**Metabolite time course in Plasmodium falciparum 3D7-infected human erythrocyte cultures over two cycles after indolmycin or vehicle**

Synchronised ring-stage P. falciparum 3D7 cultures in human red cells were exposed to 50 µM indolmycin or DMSO vehicle for 30 hours, then the medium was replaced. Samples were taken 30, 58, 68, 78 and 88 hours after the drug was added, which is 30 hours post-invasion in the first cycle and 14, 24, 34 and 44 hours post-invasion in the second. Indolmycin blocks the apicoplast tryptophanyl-tRNA synthetase and so stops protein synthesis in this plastid. Treated parasites finish the first cycle, but their daughters inherit a defective apicoplast, cannot make the isoprenoid precursor IPP, and die during the second cycle, an effect known as delayed death.

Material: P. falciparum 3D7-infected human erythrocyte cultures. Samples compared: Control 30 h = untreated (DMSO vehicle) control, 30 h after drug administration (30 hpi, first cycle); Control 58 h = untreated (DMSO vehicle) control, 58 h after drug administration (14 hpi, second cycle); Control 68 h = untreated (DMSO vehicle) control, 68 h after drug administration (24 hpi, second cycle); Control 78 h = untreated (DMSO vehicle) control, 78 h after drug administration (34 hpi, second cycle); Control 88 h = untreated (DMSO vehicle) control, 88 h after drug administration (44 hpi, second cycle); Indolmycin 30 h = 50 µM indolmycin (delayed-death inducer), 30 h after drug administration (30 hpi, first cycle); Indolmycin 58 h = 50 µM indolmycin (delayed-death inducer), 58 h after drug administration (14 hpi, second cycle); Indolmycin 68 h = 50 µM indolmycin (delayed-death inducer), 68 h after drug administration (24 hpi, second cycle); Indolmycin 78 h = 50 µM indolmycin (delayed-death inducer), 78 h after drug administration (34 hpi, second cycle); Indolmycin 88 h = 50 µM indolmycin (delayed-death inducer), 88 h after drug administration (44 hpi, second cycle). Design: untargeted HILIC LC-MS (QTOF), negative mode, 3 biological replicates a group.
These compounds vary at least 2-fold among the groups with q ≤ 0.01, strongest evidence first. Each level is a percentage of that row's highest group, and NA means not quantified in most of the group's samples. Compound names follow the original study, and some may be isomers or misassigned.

| molecule | Control 30 h | Control 58 h | Control 68 h | Control 78 h | Control 88 h | Indolmycin 30 h | Indolmycin 58 h | Indolmycin 68 h | Indolmycin 78 h | Indolmycin 88 h |
| --- | --- | --- | --- | --- | --- | --- | --- | --- | --- | --- |
| dTTP | 69 | 4 | 27 | 99 | 66 | 62 | 3 | 15 | 72 | 100 |
| Pro-Glu-Glu | 74 | 11 | 64 | 100 | 57 | 79 | 9 | 27 | 11 | 4 |
| His-Leu-Asp | 65 | 11 | 94 | 100 | 43 | 67 | 8 | 36 | 12 | 3 |
| Pro-Val-Asn-Phe | 66 | 14 | 73 | 100 | 41 | 65 | 8 | 29 | 15 | 3 |
| His-Val-Asp-Asp | 65 | 14 | 100 | 69 | 30 | 77 | 7 | 41 | 15 | 3 |
| CMP | 12 | 3 | 8 | 18 | 34 | 10 | 3 | 5 | 22 | 100 |
| UMP | 48 | 11 | 20 | 75 | 91 | 39 | 9 | 17 | 48 | 100 |
| Pro-Trp-Thr-Gln | 51 | 12 | 77 | 100 | 59 | 62 | 14 | 32 | 9 | 6 |
| Pro-His-Phe-Asp | 76 | 11 | 20 | 83 | 100 | 63 | 10 | 14 | 54 | 50 |
| Gly-Gly-Glu-Ala-Leu | 53 | 10 | 73 | 100 | 45 | 56 | 8 | 28 | 13 | 5 |
| Val-Asp-Pro-Val-Asn-Phe | 46 | 15 | 51 | 100 | 46 | 54 | 11 | 20 | 14 | 5 |
| Orotic acid | 89 | 15 | 45 | 75 | 33 | 100 | 7 | 16 | 41 | 9 |
| Dihydroorotic acid | 100 | 13 | 42 | 54 | 14 | 84 | 14 | 21 | 32 | 10 |
| S-Adenosylhomocysteine | 81 | 11 | 21 | 94 | 100 | 48 | 8 | 15 | 62 | 47 |
| Glu-Lys-Gln | 53 | 14 | 28 | 75 | 100 | 41 | 9 | 17 | 42 | 49 |
| Pipecolic acid | 100 | 13 | 41 | 93 | 69 | 90 | 8 | 17 | 22 | 10 |
| Gly-Pro-Glu | 73 | 19 | 100 | 98 | 58 | 86 | 12 | 37 | 19 | 8 |
| Pro-Val-Gln-Ala | 55 | 11 | 78 | 100 | 52 | 65 | 8 | 34 | 25 | 13 |
| Thr-Ser-Lys-Tyr | 82 | 21 | 48 | 100 | 96 | 79 | 15 | 34 | 44 | 34 |
| Phosphoethanolamine | 24 | 9 | 11 | 40 | 98 | 29 | 8 | 10 | 35 | 100 |
| myo-Inositol 3-phosphate | 83 | 22 | 56 | 100 | 73 | 79 | 17 | 35 | 64 | 37 |
| Ala-Thr | 56 | 25 | 94 | 100 | 30 | 49 | 12 | 61 | 12 | 6 |
| UDP | 83 | 21 | 59 | 89 | 100 | 83 | 18 | 38 | 64 | 74 |
| Pro-Asn-Ala-Leu-Ser | 34 | 14 | 52 | 100 | 68 | 36 | 8 | 22 | 17 | 6 |
| 2-C-Methyl-D-erythritol 2,4-cyclodiphosphate | 45 | 12 | 34 | 100 | 57 | 72 | 17 | 26 | 28 | 16 |
| Lactic acid | 65 | 12 | 11 | 72 | 100 | 80 | 13 | 12 | 46 | 35 |
| Pro-Val-Gln | 36 | 21 | 44 | 100 | 56 | 37 | 12 | 39 | 17 | 4 |
| Phosphorylcholine | 34 | 7 | 23 | 38 | 47 | 23 | 7 | 19 | 57 | 100 |
| Pro-Asp | 60 | 21 | 80 | 100 | 42 | 55 | 14 | 50 | 30 | 6 |
| O-Acetylserine | 70 | 23 | 60 | 81 | 100 | 81 | 18 | 34 | 43 | 40 |
| N-Acetylaspartylglutamic acid | 63 | 26 | 47 | 100 | 95 | 58 | 23 | 36 | 58 | 69 |
| Carbamoylaspartic acid | 100 | 18 | 63 | 72 | 14 | 86 | 18 | 35 | 39 | 15 |
| Pro-Glu | 62 | 24 | 78 | 100 | 36 | 58 | 18 | 41 | 25 | 14 |
| CDP-ethanolamine | 78 | 17 | 64 | 94 | 88 | 87 | 16 | 50 | 71 | 100 |
| CDP | 47 | 17 | 31 | 42 | 72 | 46 | 16 | 28 | 42 | 100 |
| Pro-Ala-Val-His | 38 | 11 | 52 | 100 | 63 | 37 | 9 | 27 | 21 | 9 |
| Pyridoxine | 12 | 99 | 81 | 66 | 71 | 25 | 100 | 86 | 71 | 70 |
| dCTP | 68 | 27 | 38 | 100 | 73 | 71 | 25 | 28 | 57 | 86 |
| Pro-Ser | 55 | 29 | 47 | 87 | 100 | 49 | 14 | 40 | 47 | 29 |
| Fumaric acid | 92 | 19 | 57 | 59 | 13 | 100 | 16 | 33 | 39 | 13 |
| Glu-Glu | 49 | 26 | 40 | 67 | 100 | 45 | 20 | 34 | 46 | 29 |
| His-Val-Asp-Pro-Glu-Asn-Phe | 50 | 16 | 69 | 100 | 54 | 51 | 13 | 30 | 19 | 10 |
| Val-Leu-Ser-Pro-Ala | 82 | 17 | 33 | 100 | 41 | 69 | 14 | 21 | 51 | 47 |
| CTP | 55 | 18 | 71 | 64 | 100 | 69 | 19 | 40 | 54 | 72 |
| Methylthioinosine | 83 | 23 | 38 | 94 | 29 | 100 | 17 | 35 | 62 | 20 |
| Glu-D-Ala | 75 | 30 | 24 | 70 | 100 | 76 | 35 | 17 | 42 | 42 |
| 4'-Phosphopantetheine | 59 | 22 | 41 | 100 | 47 | 55 | 24 | 34 | 70 | 65 |
| Nicotinic acid mononucleotide | 38 | 31 | 39 | 44 | 100 | 40 | 31 | 34 | 45 | 84 |
| LPG 18:0 | 58 | 39 | 100 | 62 | 78 | 70 | 31 | 55 | 42 | 25 |
| Val-His-Leu-Thr | 45 | 28 | 29 | 78 | 100 | 56 | 33 | 27 | 40 | 77 |
| Succinic semialdehyde | 62 | 34 | 47 | 88 | 100 | 61 | 28 | 33 | 75 | 58 |
| Val-His-Leu-Thr-Pro | 62 | 34 | 45 | 87 | 100 | 75 | 33 | 30 | 42 | 48 |
| Glu-Gly | 67 | 59 | 37 | 66 | 100 | 73 | 52 | 35 | 48 | 40 |
| LPG | 49 | 41 | 35 | 63 | 100 | 52 | 42 | 36 | 46 | 54 |
| 2-Oxoglutaric acid | 58 | 33 | 45 | 80 | 100 | 58 | 25 | 30 | 70 | 46 |
| Fructose | 59 | 85 | 68 | 48 | 42 | 61 | 100 | 68 | 55 | 50 |
| Lysine | 51 | 51 | 58 | 68 | 100 | 47 | 41 | 39 | 34 | 40 |
| Citric acid | 79 | 91 | 72 | 45 | 43 | 90 | 100 | 68 | 45 | 46 |
| cAMP | 60 | 34 | 65 | 74 | 100 | 56 | 27 | 43 | 58 | 66 |
| NADP+ | 100 | 42 | 74 | 83 | 77 | 100 | 42 | 63 | 68 | 94 |
| Mannitol | 75 | 79 | 56 | 57 | 51 | 100 | 81 | 63 | 57 | 41 |
| LPE 18:3 | 38 | 63 | 65 | 100 | 95 | 62 | 61 | 70 | 44 | 49 |
| Glycerol 3-phosphate | 50 | 97 | 75 | 50 | 52 | 57 | 83 | 100 | 46 | 43 |

Many of the leading rows are short peptides, most likely products of haemoglobin digestion in the digestive vacuole. In controls most peak in second-cycle trophozoites at 68–78 hours, while in treated cultures at the same times they stay much lower: His-Leu-Asp is at 36 and 12 against 94 and 100. The apicoplast isoprenoid intermediate 2-C-methyl-D-erythritol 2,4-cyclodiphosphate also stays low in the treated second cycle, and extracts contain host red-cell as well as parasite metabolites.